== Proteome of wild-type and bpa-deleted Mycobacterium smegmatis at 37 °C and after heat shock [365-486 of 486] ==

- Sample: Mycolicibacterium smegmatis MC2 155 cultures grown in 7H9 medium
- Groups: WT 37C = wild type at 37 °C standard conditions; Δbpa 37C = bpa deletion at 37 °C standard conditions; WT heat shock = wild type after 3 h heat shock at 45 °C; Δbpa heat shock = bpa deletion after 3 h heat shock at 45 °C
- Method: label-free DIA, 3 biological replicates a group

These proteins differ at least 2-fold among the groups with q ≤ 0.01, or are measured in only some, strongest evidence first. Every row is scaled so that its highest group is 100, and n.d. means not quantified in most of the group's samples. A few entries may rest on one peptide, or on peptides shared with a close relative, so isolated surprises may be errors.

- MSMEG_5143, HTH-type transcriptional regulator DegA [A0R2K1] | WT 37C = 100, Δbpa 37C = 90, WT heat shock = 41, Δbpa heat shock = 37
- MSMEG_2260, Putative transcriptional regulator [A0QUM4] | WT 37C = 45, Δbpa 37C = 48, WT heat shock = 97, Δbpa heat shock = 100
- MSMEG_4311, SURF1-like protein [A0R099] | WT 37C = 30, Δbpa 37C = 56, WT heat shock = 100, Δbpa heat shock = 83
- MSMEG_0142, Mammalian cell entry protein [A0QNS0] | WT 37C = 67, Δbpa 37C = 100, WT heat shock = 38, Δbpa heat shock = 62
- MSMEG_0530, Short chain dehydrogenase [A0QPV3] | WT 37C = 92, Δbpa 37C = 100, WT heat shock = 33, Δbpa heat shock = 60
- edd, Phosphogluconate dehydratase [A0QP89] | WT 37C = 96, Δbpa 37C = 100, WT heat shock = 35, Δbpa heat shock = 58
- MSMEG_1261, Uncharacterized protein [A0QRW4] | WT 37C = 77, Δbpa 37C = 100, WT heat shock = 44, Δbpa heat shock = 43
- acsA, Acetyl-coenzyme A synthetase [A0R5G1] | WT 37C = 100, Δbpa 37C = 52, WT heat shock = 84, Δbpa heat shock = 48
- MSMEG_5557, Secreted protein [A0R3Q4] | WT 37C = 100, Δbpa 37C = 79, WT heat shock = 32, Δbpa heat shock = 34
- MSMEG_6459, Ferredoxin-dependent glutamate synthase 1 [A0R684] | WT 37C = 100, Δbpa 37C = 86, WT heat shock = 42, Δbpa heat shock = 40
- MSMEG_4829, Cytochrome P450 [A0R1P7] | WT 37C = 100, Δbpa 37C = 82, WT heat shock = 46, Δbpa heat shock = 66
- MSMEG_4962, RemO protein [A0R226] | WT 37C = 55, Δbpa 37C = 50, WT heat shock = 100, Δbpa heat shock = 76
- MSMEG_1418, RNA polymerase ECF-type sigma factor [A0QSB3] | WT 37C = 40, Δbpa 37C = 62, WT heat shock = 100, Δbpa heat shock = 100
- MSMEG_1138, Alcohol dehydrogenase 1 [A0QRJ4] | WT 37C = 100, Δbpa 37C = 69, WT heat shock = 66, Δbpa heat shock = 45
- MSMEG_0096, Peroxisomal hydratase-dehydrogenase-epimerase [A0QNM4] | WT 37C = 76, Δbpa 37C = 100, WT heat shock = 40, Δbpa heat shock = 96
- MSMEG_2405, MarR-family protein transcriptional regulator [A0QV07] | WT 37C = 100, Δbpa 37C = 93, WT heat shock = 49, Δbpa heat shock = 95
- MSMEG_2269, NHL repeat protein [A0QUN3] | WT 37C = 42, Δbpa 37C = 69, WT heat shock = 100, Δbpa heat shock = 93
- MSMEG_6560, Acyl dehydratase [A0R6I4] | WT 37C = 100, Δbpa 37C = 55, WT heat shock = 53, Δbpa heat shock = 32
- MSMEG_0138, Virulence factor Mce family protein [A0QNR6] | WT 37C = 100, Δbpa 37C = 96, WT heat shock = 41, Δbpa heat shock = 36
- MSMEG_5444, RNA polymerase sigma-70 factor, TIGR02957 family protein [A0R3E5] | WT 37C = 41, Δbpa 37C = 44, WT heat shock = 69, Δbpa heat shock = 100
- MSMEG_2687, Carveol dehydrogenase [A0QVT4] | WT 37C = 50, Δbpa 37C = 57, WT heat shock = 100, Δbpa heat shock = 80
- MSMEG_3343, Uncharacterized protein [A0QXL2] | WT 37C = 82, Δbpa 37C = 100, WT heat shock = 40, Δbpa heat shock = 44
- MSMEG_2267, Tetratricopeptide repeat domain protein [A0QUN1] | WT 37C = 36, Δbpa 37C = 47, WT heat shock = 100, Δbpa heat shock = 83
- MSMEG_1743, Fatty acid desaturase [A0QT77] | WT 37C = 84, Δbpa 37C = 100, WT heat shock = 30, Δbpa heat shock = 57
- MSMEG_6678, Uncharacterized protein [A0R6U7] | WT 37C = n.d., Δbpa 37C = n.d., WT heat shock = 100, Δbpa heat shock = 45
- MSMEG_2582, Uncharacterized protein [A0QVI1] | WT 37C = 48, Δbpa 37C = 100, WT heat shock = 50, Δbpa heat shock = 97
- MSMEG_3481, O-succinylbenzoate synthase [A0QXZ7] | WT 37C = 100, Δbpa 37C = 92, WT heat shock = 40, Δbpa heat shock = 41
- MSMEG_3959, Transcriptional regulator [A0QZB0] | WT 37C = 45, Δbpa 37C = 52, WT heat shock = 100, Δbpa heat shock = 80
- cspA, Probable cold shock protein A [A0R5E1] | WT 37C = 100, Δbpa 37C = 94, WT heat shock = 46, Δbpa heat shock = 49
- MSMEG_1447, Transcriptional regulator, MerR family protein [A0QSE2] | WT 37C = 100, Δbpa 37C = 87, WT heat shock = 36, Δbpa heat shock = 43
- MSMEG_6241, ATPase associated with various cellular activities, AAA-5 [A0R5M2] | WT 37C = 100, Δbpa 37C = 70, WT heat shock = 54, Δbpa heat shock = 39
- MSMEG_2264, Peptidase M52, hydrogen uptake protein [A0QUM8] | WT 37C = 33, Δbpa 37C = 40, WT heat shock = 100, Δbpa heat shock = 91
- MSMEG_6396, Antigen 85-C [A0R621] | WT 37C = 91, Δbpa 37C = 100, WT heat shock = 49, Δbpa heat shock = 50
- MSMEG_2596, Peptidase C26 [A0QVJ5] | WT 37C = 57, Δbpa 37C = 49, WT heat shock = 100, Δbpa heat shock = 85
- MSMEG_4389, Monooxygenase, NtaA/SnaA/SoxA family protein [A0R0H6] | WT 37C = 100, Δbpa 37C = 43, WT heat shock = 49, Δbpa heat shock = 36
- MSMEG_3164, HTH cro/C1-type domain-containing protein [A0QX41] | WT 37C = 39, Δbpa 37C = n.d., WT heat shock = 100, Δbpa heat shock = 53
- MSMEG_5169, DUF5302 domain-containing protein [A0R2M7] | WT 37C = 55, Δbpa 37C = 100, WT heat shock = 48, Δbpa heat shock = 47
- MSMEG_4379, Isochorismatase hydrolase [A0R0G6] | WT 37C = 42, Δbpa 37C = 53, WT heat shock = 99, Δbpa heat shock = 100
- MSMEG_3667, Carboxylic ester hydrolase [A0QYI2] | WT 37C = 50, Δbpa 37C = 48, WT heat shock = 100, Δbpa heat shock = 86
- MSMEG_5688, Regulatory protein, MarR [A0R433] | WT 37C = 100, Δbpa 37C = 75, WT heat shock = 50, Δbpa heat shock = 42
- MSMEG_0280, Alpha/beta hydrolase fold [A0QP57] | WT 37C = 70, Δbpa 37C = 100, WT heat shock = n.d., Δbpa heat shock = 29
- MSMEG_5204, Oxidoreductase, short chain dehydrogenase/reductase family protein [A0R2R2] | WT 37C = 52, Δbpa 37C = 37, WT heat shock = 92, Δbpa heat shock = 100
- MSMEG_5027, Glyoxalase family protein [A0R290] | WT 37C = 100, Δbpa 37C = 82, WT heat shock = 49, Δbpa heat shock = 46
- MSMEG_1629, Uncharacterized protein [A0QSW8] | WT 37C = 100, Δbpa 37C = 74, WT heat shock = 33, Δbpa heat shock = 46
- MSMEG_5788, Integral membrane protein [A0R4C8] | WT 37C = 37, Δbpa 37C = 39, WT heat shock = 72, Δbpa heat shock = 100
- MSMEG_1666, RNA polymerase sigma-70 factor [A0QT05] | WT 37C = 100, Δbpa 37C = 94, WT heat shock = 43, Δbpa heat shock = 53
- MSMEG_0742, Probable transcriptional regulatory protein [A0QQG0] | WT 37C = 41, Δbpa 37C = 39, WT heat shock = 100, Δbpa heat shock = 90
- MSMEG_1322, ErfK/YbiS/YcfS/YnhG family protein [A0QS24] | WT 37C = 43, Δbpa 37C = 47, WT heat shock = 80, Δbpa heat shock = 100
- MSMEG_1722, Uncharacterized protein [A0QT58] | WT 37C = 88, Δbpa 37C = 100, WT heat shock = 32, Δbpa heat shock = 80
- MSMEG_2162, MmcJ protein [A0QUC8] | WT 37C = 100, Δbpa 37C = 54, WT heat shock = 38, Δbpa heat shock = 41
- MSMEG_6591, Aminotransferase, class V family protein [A0R6L6] | WT 37C = 57, Δbpa 37C = 52, WT heat shock = 50, Δbpa heat shock = 100
- MSMEG_1855, Tetratricopeptide repeat protein, putative [A0QTI3] | WT 37C = 85, Δbpa 37C = 100, WT heat shock = 59, Δbpa heat shock = 46
- MSMEG_6719, Epoxide hydrolase [A0R6Y9] | WT 37C = 100, Δbpa 37C = 95, WT heat shock = 39, Δbpa heat shock = 47
- MSMEG_0986, RemM protein [A0QR50] | WT 37C = 50, Δbpa 37C = 42, WT heat shock = 38, Δbpa heat shock = 100
- MSMEG_6263, Glutamate synthase family protein [A0R5P4] | WT 37C = 100, Δbpa 37C = 62, WT heat shock = 51, Δbpa heat shock = 33
- MSMEG_2354, Oxidoreductase [A0QUV9] | WT 37C = 96, Δbpa 37C = 100, WT heat shock = 45, Δbpa heat shock = 44
- MSMEG_5998, Deazaflavin-dependent nitroreductase family protein [A0R4Y6] | WT 37C = 47, Δbpa 37C = 73, WT heat shock = 95, Δbpa heat shock = 100
- MSMEG_5678, Glyoxalase/bleomycin resistance protein/dioxygenase [A0R423] | WT 37C = 100, Δbpa 37C = 95, WT heat shock = 48, Δbpa heat shock = 42
- MSMEG_6572, Methyltransferase [A0R6J6] | WT 37C = 59, Δbpa 37C = 72, WT heat shock = 33, Δbpa heat shock = 100
- MSMEG_2619, Efflux protein [A0QVL8] | WT 37C = 51, Δbpa 37C = 100, WT heat shock = 42, Δbpa heat shock = 74
- rseA, Anti-sigma-E factor RseA [A0R2D3] | WT 37C = 46, Δbpa 37C = 45, WT heat shock = 76, Δbpa heat shock = 100
- MSMEG_1042, Intersectin-EH binding protein Ibp1 [A0QRA1] | WT 37C = 100, Δbpa 37C = 98, WT heat shock = 69, Δbpa heat shock = 42
- MSMEG_1886, Fatty acid desaturase [A0QTL4] | WT 37C = 38, Δbpa 37C = 44, WT heat shock = 89, Δbpa heat shock = 100
- selB, Selenocysteine-specific translation elongation factor [A0QTH9] | WT 37C = 83, Δbpa 37C = 100, WT heat shock = 46, Δbpa heat shock = 65
- MSMEG_2381, Peptidase S9 prolyl oligopeptidase catalytic domain-containing protein [A0QUY5] | WT 37C = 100, Δbpa 37C = 93, WT heat shock = 49, Δbpa heat shock = 54
- MSMEG_3876, Phosphotransferase enzyme family protein, putative [A0QZ28] | WT 37C = 100, Δbpa 37C = 78, WT heat shock = 53, Δbpa heat shock = 43
- MSMEG_4648, DNA-binding protein [A0R173] | WT 37C = 43, Δbpa 37C = 40, WT heat shock = 84, Δbpa heat shock = 100
- MSMEG_5861, Cytochrome P450 109 [A0R4K0] | WT 37C = 100, Δbpa 37C = 94, WT heat shock = 40, Δbpa heat shock = 56
- MSMEG_6544, Transport-associated, putative [A0R6G8] | WT 37C = 38, Δbpa 37C = 100, WT heat shock = 39, Δbpa heat shock = 50
- MSMEG_0194, Serine esterase, cutinase family protein [A0QNX2] | WT 37C = 68, Δbpa 37C = 100, WT heat shock = 36, Δbpa heat shock = 94
- MSMEG_2738, Biotin sulfoxide reductase [A0QVY3] | WT 37C = 100, Δbpa 37C = 72, WT heat shock = 40, Δbpa heat shock = 62
- lys1, Saccharopine dehydrogenase [A0R5U1] | WT 37C = 100, Δbpa 37C = 80, WT heat shock = 80, Δbpa heat shock = 50
- MSMEG_6018, Xylose transport system permease protein XylH [A0R504] | WT 37C = 78, Δbpa 37C = 100, WT heat shock = 94, Δbpa heat shock = 40
- MSMEG_1977, Alcohol dehydrogenase [A0QTV3] | WT 37C = 100, Δbpa 37C = 75, WT heat shock = 67, Δbpa heat shock = 49
- MSMEG_5452, DUF5642 domain-containing protein [A0R3F3] | WT 37C = 89, Δbpa 37C = 100, WT heat shock = 48, Δbpa heat shock = 73
- MSMEG_5257, Channel protein, hemolysin III family protein [A0R2W5] | WT 37C = 36, Δbpa 37C = 57, WT heat shock = 100, Δbpa heat shock = 96
- MSMEG_1253, Uncharacterized protein [A0QRV6] | WT 37C = 88, Δbpa 37C = 100, WT heat shock = 48, Δbpa heat shock = 58
- secBL, SecB-like chaperone SmegB [A0QUB2] | WT 37C = 100, Δbpa 37C = 98, WT heat shock = 45, Δbpa heat shock = 97
- MSMEG_2916, DNA-binding response regulator, PhoP family protein [A0QWE7] | WT 37C = 45, Δbpa 37C = 50, WT heat shock = 89, Δbpa heat shock = 100
- MSMEG_6031, Putative short-chain type dehydrogenase/reductase MSMEG_6031/MSMEI_5872 [A0R518] | WT 37C = 100, Δbpa 37C = 65, WT heat shock = 79, Δbpa heat shock = 45
- MSMEG_2195, Transcriptional regulator, TetR family protein [A0QUG1] | WT 37C = 48, Δbpa 37C = 63, WT heat shock = 83, Δbpa heat shock = 100
- MSMEG_5899, Virulence factor Mce family protein [A0R4N7] | WT 37C = 91, Δbpa 37C = 100, WT heat shock = 51, Δbpa heat shock = 45
- MSMEG_1961, ESX-1 secretion-associated protein EspA/EspE-like domain-containing protein [A0QTT9] | WT 37C = 92, Δbpa 37C = 100, WT heat shock = 54, Δbpa heat shock = 46
- MSMEG_1245, Phosphoadenosine phosphosulfate reductase [A0QRU8] | WT 37C = 42, Δbpa 37C = 38, WT heat shock = 100, Δbpa heat shock = 87
- MSMEG_1706, Xylose transport system permease protein XylH [A0QT44] | WT 37C = 59, Δbpa 37C = 100, WT heat shock = 46, Δbpa heat shock = 47
- MSMEG_0249, Integral membrane protein [A0QP26] | WT 37C = 49, Δbpa 37C = 78, WT heat shock = 100, Δbpa heat shock = 86
- MSMEG_1742, Oxidoreductase [A0QT76] | WT 37C = 100, Δbpa 37C = 99, WT heat shock = 38, Δbpa heat shock = 58
- MSMEG_1598, ATP-dependent transcriptional regulator [A0QST9] | WT 37C = 85, Δbpa 37C = 100, WT heat shock = 48, Δbpa heat shock = 69
- MSMEG_1634, Probable forkhead-associated protein [A0QSX3] | WT 37C = 100, Δbpa 37C = 77, WT heat shock = 78, Δbpa heat shock = 50
- MSMEG_2920, Aldo/keto reductase [A0QWF1] | WT 37C = 100, Δbpa 37C = 68, WT heat shock = 48, Δbpa heat shock = 80
- MSMEG_1711, ATP binding protein of ABC transporter [A0QT49] | WT 37C = 69, Δbpa 37C = 100, WT heat shock = 46, Δbpa heat shock = 63
- MSMEG_5673, Transcriptional regulator [A0R418] | WT 37C = 71, Δbpa 37C = 100, WT heat shock = 46, Δbpa heat shock = 75
- MSMEG_1904, Acyl-CoA dehydrogenase [A0QTN2] | WT 37C = 83, Δbpa 37C = 100, WT heat shock = 48, Δbpa heat shock = 59
- mftF, Pre-mycofactocin glycosyltransferase [A0QSC1] | WT 37C = 85, Δbpa 37C = 100, WT heat shock = 46, Δbpa heat shock = 65
- MSMEG_5298, Uncharacterized protein [A0R307] | WT 37C = 69, Δbpa 37C = 42, WT heat shock = 100, Δbpa heat shock = 55
- MSMEG_2068, DUF6285 domain-containing protein [A0QU41] | WT 37C = 100, Δbpa 37C = 100, WT heat shock = 48, Δbpa heat shock = 55
- MSMEG_4912, Putative helicase [A0R1X9] | WT 37C = 100, Δbpa 37C = 94, WT heat shock = 42, Δbpa heat shock = 62
- MSMEG_3787, D-aminoacylase [A0QYU2] | WT 37C = 100, Δbpa 37C = 92, WT heat shock = 67, Δbpa heat shock = 44
- MSMEG_3603, Oxidoreductase, zinc-binding dehydrogenase family protein [A0QYB8] | WT 37C = 100, Δbpa 37C = 97, WT heat shock = 56, Δbpa heat shock = 47
- MSMEG_0445, Amidohydrolase family protein [A0QPM0] | WT 37C = 100, Δbpa 37C = 94, WT heat shock = 45, Δbpa heat shock = 71
- MSMEG_5633, Feruloyl-CoA synthetase [A0R3X9] | WT 37C = 43, Δbpa 37C = 47, WT heat shock = 100, Δbpa heat shock = 74
- MSMEG_5486, Peptidase S1 and S6, chymotrypsin/Hap [A0R3I6] | WT 37C = 49, Δbpa 37C = 47, WT heat shock = 100, Δbpa heat shock = 87
- oppC, ABC transporter, permease protein OppC [A0R259] | WT 37C = 46, Δbpa 37C = 67, WT heat shock = 72, Δbpa heat shock = 100
- MSMEG_1649, FAD dependent oxidoreductase [A0QSY8] | WT 37C = 46, Δbpa 37C = 53, WT heat shock = 70, Δbpa heat shock = 100
- eccA3, ESX-3 secretion system protein EccA3 [A0QQ38] | WT 37C = 100, Δbpa 37C = 80, WT heat shock = 45, Δbpa heat shock = 69
- MSMEG_6789, Transcriptional regulator, GntR family protein [A0R759] | WT 37C = 100, Δbpa 37C = 96, WT heat shock = 47, Δbpa heat shock = 80
- MSMEG_0336, Uncharacterized protein [A0QPB1] | WT 37C = 100, Δbpa 37C = 76, WT heat shock = 67, Δbpa heat shock = 50
- derI1, D-erythrulose-4-phosphate isomerase 1 [A0QXE5] | WT 37C = 49, Δbpa 37C = 45, WT heat shock = 100, Δbpa heat shock = 73
- MSMEG_1477, Major facilitator superfamily protein [A0QSH1] | WT 37C = 83, Δbpa 37C = 100, WT heat shock = 45, Δbpa heat shock = 55
- MSMEG_6224, Dioxygenase [A0R5K6] | WT 37C = 54, Δbpa 37C = 49, WT heat shock = 92, Δbpa heat shock = 100
- MSMEG_5804, Uncharacterized protein [A0R4E4] | WT 37C = 100, Δbpa 37C = 98, WT heat shock = 44, Δbpa heat shock = 50
- MSMEG_3962, Lactate 2-monooxygenase [A0QZB3] | WT 37C = 100, Δbpa 37C = 64, WT heat shock = 73, Δbpa heat shock = 50
- MSMEG_5658, Epoxide hydrolase [A0R403] | WT 37C = 48, Δbpa 37C = 67, WT heat shock = 100, Δbpa heat shock = 83
- MSMEG_5682, p-aminobenzoate N-oxygenase AurF [A0R427] | WT 37C = 100, Δbpa 37C = 56, WT heat shock = 57, Δbpa heat shock = 44
- MSMEG_4005, Calcium-binding protein [A0QZF3] | WT 37C = 85, Δbpa 37C = 100, WT heat shock = 45, Δbpa heat shock = 57
- MSMEG_1349, Dgpf domain family protein [A0QS48] | WT 37C = 93, Δbpa 37C = 100, WT heat shock = 45, Δbpa heat shock = 72
- MSMEG_1841, Rubredoxin [A0QTH3] | WT 37C = 97, Δbpa 37C = 49, WT heat shock = 100, Δbpa heat shock = 62
- MSMEG_0901, DUF779 domain-containing protein [A0QQW6] | WT 37C = 100, Δbpa 37C = 67, WT heat shock = 46, Δbpa heat shock = 71
- MSMEG_4919, DUF3817 domain-containing protein [A0R1Y6] | WT 37C = 48, Δbpa 37C = 48, WT heat shock = 100, Δbpa heat shock = 97
- MSMEG_5896, Virulence factor Mce family protein [A0R4N4] | WT 37C = 100, Δbpa 37C = 81, WT heat shock = 63, Δbpa heat shock = 49
- MSMEG_3156, DoxX-like family protein [A0QX33] | WT 37C = 49, Δbpa 37C = 76, WT heat shock = 100, Δbpa heat shock = 97
- MSMEG_0352, Mammalian cell entry protein [A0QPC7] | WT 37C = 100, Δbpa 37C = 98, WT heat shock = 50, Δbpa heat shock = 76